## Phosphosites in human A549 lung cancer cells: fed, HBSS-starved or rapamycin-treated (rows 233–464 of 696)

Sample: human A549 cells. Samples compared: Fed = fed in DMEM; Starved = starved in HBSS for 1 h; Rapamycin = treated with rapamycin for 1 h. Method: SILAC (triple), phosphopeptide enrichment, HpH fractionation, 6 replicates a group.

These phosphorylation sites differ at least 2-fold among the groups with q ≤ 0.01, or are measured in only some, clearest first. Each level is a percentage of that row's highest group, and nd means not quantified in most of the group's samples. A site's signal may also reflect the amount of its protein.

NASP T390 Nuclear autoantigenic sperm protein [P49321]	Fed = 42, Starved = 100, Rapamycin = 65
PXN S137 Paxillin [P49023]	Fed = 100, Starved = 47, Rapamycin = 34
PKMYT1 S94 Membrane-associated tyrosine- and threonine-specific cdc2-inhibitory kinase [Q99640]	Fed = 100, Starved = 33, Rapamycin = 72
INCENP T292 Inner centromere protein [Q9NQS7]	Fed = 92, Starved = 44, Rapamycin = 100
CTNND1 S879 Catenin delta-1 [O60716]	Fed = 41, Starved = 100, Rapamycin = 32
PHIP S1315 PH-interacting protein [Q8WWQ0]	Fed = 32, Starved = 100, Rapamycin = 36
SGPP1 S101 Sphingosine-1-phosphate phosphatase 1 [Q9BX95]	Fed = 98, Starved = 49, Rapamycin = 100
RPS6 S244 Small ribosomal subunit protein eS6 [P62753]	Fed = 100, Starved = 14, Rapamycin = 30
ANKLE2 S496 Ankyrin repeat and LEM domain-containing protein 2 [Q86XL3]	Fed = 96, Starved = 41, Rapamycin = 100
FOXK2 S394 Forkhead box protein K2 [Q01167]	Fed = 100, Starved = 36, Rapamycin = 40
L3MBTL3 S678 Lethal(3)malignant brain tumor-like protein 3 [Q96JM7]	Fed = 97, Starved = 46, Rapamycin = 100
CAMKK2 S100 Calcium/calmodulin-dependent protein kinase kinase 2 [Q96RR4]	Fed = 38, Starved = 100, Rapamycin = 35
MKI67 T1476 Proliferation marker protein Ki-67 [P46013]	Fed = 100, Starved = 35, Rapamycin = 94
AKAP13 S2720 A-kinase anchor protein 13 [Q12802]	Fed = 32, Starved = 100, Rapamycin = 37
CREB3L2 S249 Cyclic AMP-responsive element-binding protein 3-like protein 2 [Q70SY1]	Fed = 98, Starved = 35, Rapamycin = 100
LMNB2 T34 Lamin-B2 [Q03252]	Fed = 97, Starved = 41, Rapamycin = 100
FOXK2 S392 Forkhead box protein K2 [Q01167]	Fed = 100, Starved = 36, Rapamycin = 37
ATAD5 S602 ATPase family AAA domain-containing protein 5 [Q96QE3]	Fed = 28, Starved = 100, Rapamycin = 40
ELK1 S196 ETS domain-containing protein Elk-1 [P19419]	Fed = 43, Starved = 100, Rapamycin = 86
TAF9 S149 Transcription initiation factor TFIID subunit 9 [Q16594]	Fed = 39, Starved = 100, Rapamycin = 45
POM121 S314 Nuclear envelope pore membrane protein POM 121 [Q96HA1]	Fed = 92, Starved = 40, Rapamycin = 100
TOP2A S1449 DNA topoisomerase 2-alpha [P11388]	Fed = 89, Starved = 37, Rapamycin = 100
ITPRID2 S641 Protein ITPRID2 [P28290]	Fed = 28, Starved = 100, Rapamycin = 32
MKI67 S1291 Proliferation marker protein Ki-67 [P46013]	Fed = 99, Starved = 38, Rapamycin = 100
FOXK2 S398 Forkhead box protein K2 [Q01167]	Fed = 100, Starved = 48, Rapamycin = 48
HSPB1 S82 Heat shock protein beta-1 [P04792]	Fed = 30, Starved = 100, Rapamycin = 35
MLF1 S34 Myeloid leukemia factor 1 [P58340]	Fed = 34, Starved = 100, Rapamycin = 35
TAOK1 S9 Serine/threonine-protein kinase TAO1 [Q7L7X3]	Fed = 44, Starved = 100, Rapamycin = 40
PABIR1 S143 PPP2R1A-PPP2R2A-interacting phosphatase regulator 1 [Q96E09]	Fed = 43, Starved = 100, Rapamycin = 48
MYO1E S1005 Unconventional myosin-Ie [Q12965]	Fed = 54, Starved = 100, Rapamycin = 44
MKI67 S1740 Proliferation marker protein Ki-67 [P46013]	Fed = 99, Starved = 39, Rapamycin = 100
LMNB2 S37 Lamin-B2 [Q03252]	Fed = 100, Starved = 49, Rapamycin = 99
PABIR1 S189 PPP2R1A-PPP2R2A-interacting phosphatase regulator 1 [Q96E09]	Fed = 49, Starved = 100, Rapamycin = 43
KIF22 S412 Kinesin-like protein KIF22 [Q14807]	Fed = 100, Starved = 43, Rapamycin = 99
UBE4B S105 Ubiquitin conjugation factor E4 B [O95155]	Fed = 36, Starved = 100, Rapamycin = 39
PRRC2B S1185 Protein PRRC2B [Q5JSZ5]	Fed = 32, Starved = 100, Rapamycin = 25
CDCA3 T70 Cell division cycle-associated protein 3 [Q99618]	Fed = 96, Starved = 49, Rapamycin = 100
CHD9 S2079 Chromodomain-helicase-DNA-binding protein 9 [Q3L8U1]	Fed = 41, Starved = 100, Rapamycin = 91
NOLC1 S397 Nucleolar and coiled-body phosphoprotein 1 [Q14978]	Fed = 90, Starved = 44, Rapamycin = 100
ORC1 S273 Origin recognition complex subunit 1 [Q13415]	Fed = 100, Starved = 45, Rapamycin = 93
PPHLN1 S197 Periphilin-1 [Q8NEY8]	Fed = 34, Starved = 100, Rapamycin = 85
VAPB T150 Vesicle-associated membrane protein-associated protein B/C [O95292]	Fed = 94, Starved = 42, Rapamycin = 100
INCENP T424 Inner centromere protein [Q9NQS7]	Fed = 91, Starved = 46, Rapamycin = 100
BICD2 S318 Protein bicaudal D homolog 2 [Q8TD16]	Fed = 100, Starved = 33, Rapamycin = 99
BRWD1 S696 Bromodomain and WD repeat-containing protein 1 [Q9NSI6]	Fed = 41, Starved = 100, Rapamycin = 47
CBX8 S332 Chromobox protein homolog 8 [Q9HC52]	Fed = 97, Starved = 44, Rapamycin = 100
MKI67 T1111 Proliferation marker protein Ki-67 [P46013]	Fed = 100, Starved = 38, Rapamycin = 92
PEA15 S116 Astrocytic phosphoprotein PEA-15 [Q15121]	Fed = 34, Starved = 100, Rapamycin = 30
RPS6 S247 Small ribosomal subunit protein eS6 [P62753]	Fed = 100, Starved = 15, Rapamycin = 35
ASF1A S166 Histone chaperone ASF1A [Q9Y294]	Fed = 41, Starved = 100, Rapamycin = 53
TJP1 S212 Tight junction protein 1 [Q07157]	Fed = 38, Starved = 100, Rapamycin = 33
FOXK1 S239 Forkhead box protein K1 [P85037]	Fed = 100, Starved = 44, Rapamycin = 60
EIF4EBP2 T37 Eukaryotic translation initiation factor 4E-binding protein 2 [Q13542]	Fed = 100, Starved = 40, Rapamycin = 64
ZC3H13 S1364 Zinc finger CCCH domain-containing protein 13 [Q5T200]	Fed = 100, Starved = 65, Rapamycin = 31
MKI67 S2793 Proliferation marker protein Ki-67 [P46013]	Fed = 100, Starved = 41, Rapamycin = 98
CEP170 S446 Centrosomal protein of 170 kDa [Q5SW79]	Fed = 37, Starved = 100, Rapamycin = 30
CCDC6 S323 Coiled-coil domain-containing protein 6 [Q16204]	Fed = 43, Starved = 100, Rapamycin = 34
ARL6IP6 S60 ADP-ribosylation factor-like protein 6-interacting protein 6 [Q8N6S5]	Fed = 95, Starved = 39, Rapamycin = 100
TAOK3 S324 Serine/threonine-protein kinase TAO3 [Q9H2K8]	Fed = 41, Starved = 100, Rapamycin = 41
AHNAK2 S753 Protein AHNAK2 [Q8IVF2]	Fed = 37, Starved = 100, Rapamycin = 33
KANSL3 S511 and/or S515 KAT8 regulatory NSL complex subunit 3 [Q9P2N6]	Fed = 35, Starved = 83, Rapamycin = 100
TMF1 S112 TATA element modulatory factor [P82094]	Fed = 92, Starved = 43, Rapamycin = 100
MKI67 T2085 Proliferation marker protein Ki-67 [P46013]	Fed = 96, Starved = 48, Rapamycin = 100
WDR20 S483 WD repeat-containing protein 20 [Q8TBZ3]	Fed = 48, Starved = 100, Rapamycin = 40
RAI1 S1431 Retinoic acid-induced protein 1 [Q7Z5J4]	Fed = 95, Starved = 45, Rapamycin = 100
ARHGAP11A S868 Rho GTPase-activating protein 11A [Q6P4F7]	Fed = 92, Starved = 40, Rapamycin = 100
CDK17 S180 Cyclin-dependent kinase 17 [Q00537]	Fed = 46, Starved = 100, Rapamycin = 39
AHNAK2 S851 Protein AHNAK2 [Q8IVF2]	Fed = 25, Starved = 100, Rapamycin = 24
COBLL1 S1070 Cordon-bleu protein-like 1 [Q53SF7]	Fed = 36, Starved = 100, Rapamycin = 39
SLC16A2 S8 Monocarboxylate transporter 8 [P36021]	Fed = 29, Starved = 100, Rapamycin = 31
NR3C1 S134 Glucocorticoid receptor [P04150]	Fed = 28, Starved = 100, Rapamycin = 29
MKI67 T1355 Proliferation marker protein Ki-67 [P46013]	Fed = 100, Starved = 42, Rapamycin = 95
CTNND1 T906 Catenin delta-1 [O60716]	Fed = 91, Starved = 47, Rapamycin = 100
ATP2B1 S17 Plasma membrane calcium-transporting ATPase 1 [P20020]	Fed = 44, Starved = 100, Rapamycin = 40
ACIN1 S240 Apoptotic chromatin condensation inducer in the nucleus [Q9UKV3]	Fed = 100, Starved = 48, Rapamycin = 36
GTF2F1 T446 General transcription factor IIF subunit 1 [P35269]	Fed = 32, Starved = 100, Rapamycin = 70
FKBP15 S346 FK506-binding protein 15 [Q5T1M5]	Fed = 100, Starved = 33, Rapamycin = 53
ANKRD28 S1011 Serine/threonine-protein phosphatase 6 regulatory ankyrin repeat subunit A [O15084]	Fed = 44, Starved = 100, Rapamycin = 32
ATG2B S497 Autophagy-related protein 2 homolog B [Q96BY7]	Fed = 34, Starved = 100, Rapamycin = 41
ADAR T601 Double-stranded RNA-specific adenosine deaminase [P55265]	Fed = 49, Starved = 100, Rapamycin = 71
MYBBP1A S1290 Myb-binding protein 1A [Q9BQG0]	Fed = 91, Starved = 47, Rapamycin = 100
MKI67 S411 Proliferation marker protein Ki-67 [P46013]	Fed = 100, Starved = 41, Rapamycin = 87
DSP S2209 Desmoplakin [P15924]	Fed = 41, Starved = 100, Rapamycin = 40
NUMA1 S1862 Nuclear mitotic apparatus protein 1 [Q14980]	Fed = 100, Starved = 50, Rapamycin = 100
LIMA1 S365 LIM domain and actin-binding protein 1 [Q9UHB6]	Fed = 39, Starved = 100, Rapamycin = 42
PLEC S1732 Plectin [Q15149]	Fed = 41, Starved = 100, Rapamycin = 40
DLGAP5 S777 Disks large-associated protein 5 [Q15398]	Fed = 100, Starved = 49, Rapamycin = 96
SPTAN1 S1031 Spectrin alpha chain, non-erythrocytic 1 [Q13813]	Fed = 36, Starved = 100, Rapamycin = 32
TMSB4X T34 Thymosin beta-4 [P62328]	Fed = 36, Starved = 100, Rapamycin = 39
NOLC1 T188 Nucleolar and coiled-body phosphoprotein 1 [Q14978]	Fed = 84, Starved = 46, Rapamycin = 100
CHD4 T1549 Chromodomain-helicase-DNA-binding protein 4 [Q14839]	Fed = 45, Starved = 100, Rapamycin = 97
NELFA T277 Negative elongation factor A [Q9H3P2]	Fed = 38, Starved = 100, Rapamycin = 37
MAPRE1 S155 Microtubule-associated protein RP/EB family member 1 [Q15691]	Fed = 47, Starved = 100, Rapamycin = 34
NCAPH S432 Condensin complex subunit 2 [Q15003]	Fed = 100, Starved = 43, Rapamycin = 97
TPR S2155 Nucleoprotein TPR [P12270]	Fed = 32, Starved = 100, Rapamycin = 31
EPS15 S796 Epidermal growth factor receptor substrate 15 [P42566]	Fed = 41, Starved = 100, Rapamycin = 48
TNIK S640 TRAF2 and NCK-interacting protein kinase [Q9UKE5]	Fed = 45, Starved = 100, Rapamycin = 40
HIVEP1 S698 Zinc finger protein 40 [P15822]	Fed = 53, Starved = 100, Rapamycin = 42
MYBL2 T538 Myb-related protein B [P10244]	Fed = 93, Starved = 34, Rapamycin = 100
R3HDM2 S855 R3H domain-containing protein 2 [Q9Y2K5]	Fed = 38, Starved = 100, Rapamycin = 24
METTL3 S50 N(6)-adenosine-methyltransferase catalytic subunit METTL3 [Q86U44]	Fed = 48, Starved = 100, Rapamycin = 48
CGAS S143 Cyclic GMP-AMP synthase [Q8N884]	Fed = 86, Starved = 47, Rapamycin = 100
PLCB3 S1105 1-phosphatidylinositol 4,5-bisphosphate phosphodiesterase beta-3 [Q01970]	Fed = 40, Starved = 100, Rapamycin = 32
H1-5 T11 Histone H1.5 [P16401]	Fed = 93, Starved = 46, Rapamycin = 100
EIF4EBP1 S101 Eukaryotic translation initiation factor 4E-binding protein 1 [Q13541]	Fed = 41, Starved = 100, Rapamycin = 57
CMTM7 S2 CKLF-like MARVEL transmembrane domain-containing protein 7 [Q96FZ5]	Fed = 39, Starved = 100, Rapamycin = 33
AHNAK2 S102 Protein AHNAK2 [Q8IVF2]	Fed = 36, Starved = 100, Rapamycin = 37
NFXL1 S50 NF-X1-type zinc finger protein NFXL1 [Q6ZNB6]	Fed = 100, Starved = 44, Rapamycin = 96
MKI67 T1233 Proliferation marker protein Ki-67 [P46013]	Fed = 100, Starved = 38, Rapamycin = 98
ACIN1 S710 Apoptotic chromatin condensation inducer in the nucleus [Q9UKV3]	Fed = 40, Starved = 100, Rapamycin = 46
ASPM S280 Abnormal spindle-like microcephaly-associated protein [Q8IZT6]	Fed = 100, Starved = 45, Rapamycin = 93
STAG2 T1112 Cohesin subunit SA-2 [Q8N3U4]	Fed = 45, Starved = 100, Rapamycin = 48
SCRIB T826 Protein scribble homolog [Q14160]	Fed = 93, Starved = 48, Rapamycin = 100
ARAP3 S1444 Arf-GAP with Rho-GAP domain, ANK repeat and PH domain-containing protein 3 [Q8WWN8]	Fed = 33, Starved = 100, Rapamycin = 34
SYNPO S263 Synaptopodin [Q8N3V7]	Fed = 48, Starved = 100, Rapamycin = 52
SRFBP1 T221 Serum response factor-binding protein 1 [Q8NEF9]	Fed = 94, Starved = 32, Rapamycin = 100
SURF6 T229 Surfeit locus protein 6 [O75683]	Fed = 88, Starved = 45, Rapamycin = 100
AHCTF1 S2212 Protein ELYS [Q8WYP5]	Fed = 92, Starved = 44, Rapamycin = 100
SPTAN1 S1029 Spectrin alpha chain, non-erythrocytic 1 [Q13813]	Fed = 36, Starved = 100, Rapamycin = 33
KNOP1 S387 Lysine-rich nucleolar protein 1 [Q1ED39]	Fed = 94, Starved = 48, Rapamycin = 100
ATAD2 S1302 ATPase family AAA domain-containing protein 2 [Q6PL18]	Fed = 100, Starved = 40, Rapamycin = 97
FOXK1 S243 Forkhead box protein K1 [P85037]	Fed = 100, Starved = 43, Rapamycin = 53
LIMD1 S233 LIM domain-containing protein 1 [Q9UGP4]	Fed = 40, Starved = 100, Rapamycin = 32
DCP1B S275 mRNA-decapping enzyme 1B [Q8IZD4]	Fed = 45, Starved = 100, Rapamycin = 50
MAVS S253 Mitochondrial antiviral-signaling protein [Q7Z434]	Fed = 68, Starved = 37, Rapamycin = 100
PHACTR4 S131 Phosphatase and actin regulator 4 [Q8IZ21]	Fed = 42, Starved = 100, Rapamycin = 37
C2CD2 T445 C2 domain-containing protein 2 [Q9Y426]	Fed = 77, Starved = 44, Rapamycin = 100
TMCO1 S111 Calcium load-activated calcium channel [Q9UM00]	Fed = 91, Starved = 44, Rapamycin = 100
AHNAK S379 Neuroblast differentiation-associated protein AHNAK [Q09666]	Fed = 41, Starved = 100, Rapamycin = 34
MAP1B S1852 Microtubule-associated protein 1B [P46821]	Fed = 33, Starved = 100, Rapamycin = 32
ITPRID2 S668 Protein ITPRID2 [P28290]	Fed = 39, Starved = 100, Rapamycin = 31
LARP1 S847 La-related protein 1 [Q6PKG0]	Fed = 43, Starved = 80, Rapamycin = 100
MKI67 T1747 Proliferation marker protein Ki-67 [P46013]	Fed = 100, Starved = 45, Rapamycin = 99
WDR72 S1053 WD repeat-containing protein 72 [Q3MJ13]	Fed = 92, Starved = 48, Rapamycin = 100
MYO15B S1502 Unconventional myosin-XVB [Q96JP2]	Fed = 29, Starved = 100, Rapamycin = 28
RHPN2 S599 Rhophilin-2 [Q8IUC4]	Fed = 40, Starved = 100, Rapamycin = 38
LIMA1 S617 LIM domain and actin-binding protein 1 [Q9UHB6]	Fed = 33, Starved = 100, Rapamycin = 37
RMI1 S284 RecQ-mediated genome instability protein 1 [Q9H9A7]	Fed = 40, Starved = 100, Rapamycin = 46
UBAP2L S439 Ubiquitin-associated protein 2-like [Q14157]	Fed = 100, Starved = 46, Rapamycin = 92
NBR1 T586 Next to BRCA1 gene 1 protein [Q14596]	Fed = 100, Starved = 49, Rapamycin = 99
RSL1D1 T423 Ribosomal L1 domain-containing protein 1 [O76021]	Fed = 98, Starved = 42, Rapamycin = 100
GPBP1 S260 Vasculin [Q86WP2]	Fed = 100, Starved = 44, Rapamycin = 97
IQSEC2 S412 IQ motif and SEC7 domain-containing protein 2 [Q5JU85]	Fed = 39, Starved = 100, Rapamycin = 35
DIDO1 S1456 Death-inducer obliterator 1 [Q9BTC0]	Fed = 46, Starved = 100, Rapamycin = 48
MKRN2 S115 E3 ubiquitin-protein ligase makorin-2 [Q9H000]	Fed = 100, Starved = 40, Rapamycin = 81
ANKHD1 S1670 Ankyrin repeat and KH domain-containing protein 1 [Q8IWZ3]	Fed = 100, Starved = 44, Rapamycin = 82
NECTIN2 T459 Nectin-2 [Q92692]	Fed = 100, Starved = 39, Rapamycin = 91
CDC42SE2 S27 CDC42 small effector protein 2 [Q9NRR3]	Fed = 29, Starved = 100, Rapamycin = 31
NCAPH S15 Condensin complex subunit 2 [Q15003]	Fed = 100, Starved = 45, Rapamycin = 100
CAMSAP2 S1268 Calmodulin-regulated spectrin-associated protein 2 [Q08AD1]	Fed = 47, Starved = 100, Rapamycin = 35
RPS6KA4 S745 Ribosomal protein S6 kinase alpha-4 [O75676]	Fed = 57, Starved = 100, Rapamycin = 45
UBR5 S2011 E3 ubiquitin-protein ligase UBR5 [O95071]	Fed = 50, Starved = 100, Rapamycin = 49
MYBBP1A S1159 Myb-binding protein 1A [Q9BQG0]	Fed = 44, Starved = 85, Rapamycin = 100
DBNL T291 Drebrin-like protein [Q9UJU6]	Fed = 26, Starved = 100, Rapamycin = 36
DBN1 T331 Drebrin [Q16643]	Fed = 100, Starved = 44, Rapamycin = 100
FSAF1 S279 40S small subunit processome assembly factor 1 [Q8NDD1]	Fed = 100, Starved = 48, Rapamycin = 95
MKI67 T1991 Proliferation marker protein Ki-67 [P46013]	Fed = 91, Starved = 47, Rapamycin = 100
MED24 S862 Mediator of RNA polymerase II transcription subunit 24 [O75448]	Fed = 49, Starved = 100, Rapamycin = 48
ARHGAP29 S499 Rho GTPase-activating protein 29 [Q52LW3]	Fed = 39, Starved = 100, Rapamycin = 39
LARP1 T724 La-related protein 1 [Q6PKG0]	Fed = 100, Starved = 49, Rapamycin = 63
ZZEF1 S1537 and/or S1540 Zinc finger ZZ-type and EF-hand domain-containing protein 1 [O43149]	Fed = 51, Starved = 100, Rapamycin = 31
H1-3 T18 Histone H1.3 [P16402]	Fed = 100, Starved = 49, Rapamycin = 98
BCLAF1 S259 Bcl-2-associated transcription factor 1 [Q9NYF8]	Fed = 43, Starved = 95, Rapamycin = 100
DNM1L S529 Dynamin-1-like protein [O00429]	Fed = 46, Starved = 100, Rapamycin = 36
MKI67 T1315 Proliferation marker protein Ki-67 [P46013]	Fed = 100, Starved = 44, Rapamycin = 99
GCN1 S786 Stalled ribosome sensor GCN1 [Q92616]	Fed = 38, Starved = 100, Rapamycin = 35
CHAF1A S71 Chromatin assembly factor 1 subunit A [Q13111]	Fed = 83, Starved = 35, Rapamycin = 100
SCAF11 S1170 Protein SCAF11 [Q99590]	Fed = 91, Starved = 43, Rapamycin = 100
MKI67 S648 Proliferation marker protein Ki-67 [P46013]	Fed = 100, Starved = 40, Rapamycin = 83
MFF T138 Mitochondrial fission factor [Q9GZY8]	Fed = 100, Starved = 43, Rapamycin = 95
LIMD1 S316 LIM domain-containing protein 1 [Q9UGP4]	Fed = 41, Starved = 100, Rapamycin = 41
TP53 S315 Cellular tumor antigen p53 [P04637]	Fed = 100, Starved = 37, Rapamycin = 56
CTDSPL2 S51 CTD small phosphatase-like protein 2 [Q05D32]	Fed = 100, Starved = 40, Rapamycin = 98
CHAF1A S255 Chromatin assembly factor 1 subunit A [Q13111]	Fed = 49, Starved = 75, Rapamycin = 100
CTAGE5 S1182 cTAGE family member 5 [G3V599]	Fed = 44, Starved = 100, Rapamycin = 29
PSIP1 T141 PC4 and SFRS1-interacting protein [O75475]	Fed = 96, Starved = 49, Rapamycin = 100
ARFGAP2 S432 ADP-ribosylation factor GTPase-activating protein 2 [Q8N6H7]	Fed = 44, Starved = 100, Rapamycin = 32
AHNAK S5830 Neuroblast differentiation-associated protein AHNAK [Q09666]	Fed = 47, Starved = 100, Rapamycin = 35
SLC4A7 S150 Sodium bicarbonate cotransporter 3 [Q9Y6M7]	Fed = 88, Starved = 46, Rapamycin = 100
LARP1 T782 La-related protein 1 [Q6PKG0]	Fed = 100, Starved = 31, Rapamycin = 71
TJP1 S1111 Tight junction protein 1 [Q07157]	Fed = 40, Starved = 100, Rapamycin = 41
PAPOLG S525 Poly(A) polymerase gamma [Q9BWT3]	Fed = 35, Starved = 100, Rapamycin = 42
RPS10P5 S157 Putative ribosomal protein eS10-like [Q9NQ39]	Fed = 100, Starved = 45, Rapamycin = 90
CTNND1 S857 Catenin delta-1 [O60716]	Fed = 43, Starved = 100, Rapamycin = 40
URI1 S372 Unconventional prefoldin RPB5 interactor 1 [O94763]	Fed = 100, Starved = 66, Rapamycin = 35
TXLNG S105 Gamma-taxilin [Q9NUQ3]	Fed = 38, Starved = 100, Rapamycin = 37
SEPTIN9 S22 Septin-9 [Q9UHD8]	Fed = 26, Starved = 100, Rapamycin = 23
PNN S120 Pinin [Q9H307]	Fed = 100, Starved = 44, Rapamycin = 85
PDCD4 S457 Programmed cell death protein 4 [Q53EL6]	Fed = 100, Starved = 67, Rapamycin = 43
JPT1 T54 Jupiter microtubule associated homolog 1 [Q9UK76]	Fed = 100, Starved = 46, Rapamycin = 64
PLEC T152 Plectin [Q15149]	Fed = 87, Starved = 35, Rapamycin = 100
MYBL2 T518 Myb-related protein B [P10244]	Fed = 94, Starved = 41, Rapamycin = 100
EVL S331 Ena/VASP-like protein [Q9UI08]	Fed = 45, Starved = 100, Rapamycin = 42
HECTD1 S357 E3 ubiquitin-protein ligase HECTD1 [Q9ULT8]	Fed = 42, Starved = 100, Rapamycin = 38
NT5C2 S511 Cytosolic purine 5'-nucleotidase [P49902]	Fed = 48, Starved = 100, Rapamycin = 47
PVR S406 Poliovirus receptor [P15151]	Fed = 49, Starved = 100, Rapamycin = 41
JUNB S251 Transcription factor JunB [P17275]	Fed = 47, Starved = 80, Rapamycin = 100
TMEM131 S1669 Transmembrane protein 131 [Q92545]	Fed = 100, Starved = 48, Rapamycin = 91
TICRR T1260 Treslin [Q7Z2Z1]	Fed = 100, Starved = 39, Rapamycin = 93
MFF T137 Mitochondrial fission factor [Q9GZY8]	Fed = 100, Starved = 47, Rapamycin = 95
EIF5B S186 Eukaryotic translation initiation factor 5B [O60841]	Fed = 90, Starved = 37, Rapamycin = 100
SMG6 S424 Telomerase-binding protein EST1A [Q86US8]	Fed = 100, Starved = 45, Rapamycin = 68
BET1 S50 BET1 homolog [O15155]	Fed = 44, Starved = 100, Rapamycin = 46
UBR5 S327 E3 ubiquitin-protein ligase UBR5 [O95071]	Fed = 37, Starved = 100, Rapamycin = 36
TEX2 S196 Testis-expressed protein 2 [Q8IWB9]	Fed = 43, Starved = 100, Rapamycin = 38
YAP1 T143 Transcriptional coactivator YAP1 [P46937]	Fed = 49, Starved = 100, Rapamycin = 43
PLEKHG3 S1081 Pleckstrin homology domain-containing family G member 3 [A1L390]	Fed = 40, Starved = 100, Rapamycin = 46
INPP5F S907 Phosphatidylinositide phosphatase SAC2 [Q9Y2H2]	Fed = 45, Starved = 100, Rapamycin = 41
CDC27 S435 Cell division cycle protein 27 homolog [P30260]	Fed = 100, Starved = 49, Rapamycin = 89
KDM2A T550 Lysine-specific demethylase 2A [Q9Y2K7]	Fed = 94, Starved = 50, Rapamycin = 100
MTMR1 S43 Phosphatidylinositol-3-phosphate phosphatase MTMR1 [Q13613]	Fed = 41, Starved = 100, Rapamycin = 41
FKBP15 S356 FK506-binding protein 15 [Q5T1M5]	Fed = 95, Starved = 49, Rapamycin = 100
RRP1B S706 Ribosomal RNA processing protein 1 homolog B [Q14684]	Fed = 91, Starved = 47, Rapamycin = 100
PDLIM1 S130 PDZ and LIM domain protein 1 [O00151]	Fed = 100, Starved = 48, Rapamycin = 100
PATL1 S179 Protein PAT1 homolog 1 [Q86TB9]	Fed = 48, Starved = 100, Rapamycin = 70
CDK17 S137 Cyclin-dependent kinase 17 [Q00537]	Fed = 50, Starved = 100, Rapamycin = 49
CAMSAP2 S1313 Calmodulin-regulated spectrin-associated protein 2 [Q08AD1]	Fed = 53, Starved = 100, Rapamycin = 46
ITPRID2 S593 Protein ITPRID2 [P28290]	Fed = 36, Starved = 100, Rapamycin = 33
ZFC3H1 S352 Zinc finger C3H1 domain-containing protein [O60293]	Fed = 41, Starved = 100, Rapamycin = 45
CELSR1 S2737 Cadherin EGF LAG seven-pass G-type receptor 1 [Q9NYQ6]	Fed = 50, Starved = 100, Rapamycin = 41
KTN1 S243 Kinectin [Q86UP2]	Fed = 69, Starved = 46, Rapamycin = 100
KIF4A S801 Chromosome-associated kinesin KIF4A [O95239]	Fed = 100, Starved = 73, Rapamycin = 39
SUGP2 S315 SURP and G-patch domain-containing protein 2 [Q8IX01]	Fed = 40, Starved = 100, Rapamycin = 44
ULK2 S600 Serine/threonine-protein kinase ULK2 [Q8IYT8]	Fed = 100, Starved = 47, Rapamycin = 72
LIMA1 S369 LIM domain and actin-binding protein 1 [Q9UHB6]	Fed = 34, Starved = 100, Rapamycin = 44
ARHGAP11A S318 Rho GTPase-activating protein 11A [Q6P4F7]	Fed = 94, Starved = 49, Rapamycin = 100
PPP1R12A S445 Protein phosphatase 1 regulatory subunit 12A [O14974]	Fed = 55, Starved = 100, Rapamycin = 41
SLC16A1 S213 Monocarboxylate transporter 1 [P53985]	Fed = 41, Starved = 100, Rapamycin = 39
AHNAK2 S332 Protein AHNAK2 [Q8IVF2]	Fed = 47, Starved = 100, Rapamycin = 41
ASAP1 S910 Arf-GAP with SH3 domain, ANK repeat and PH domain-containing protein 1 [Q9ULH1]	Fed = 44, Starved = 100, Rapamycin = 30
SHROOM2 S1337 Protein Shroom2 [Q13796]	Fed = 100, Starved = 47, Rapamycin = 99
MKI67 T2389 Proliferation marker protein Ki-67 [P46013]	Fed = 100, Starved = 34, Rapamycin = 98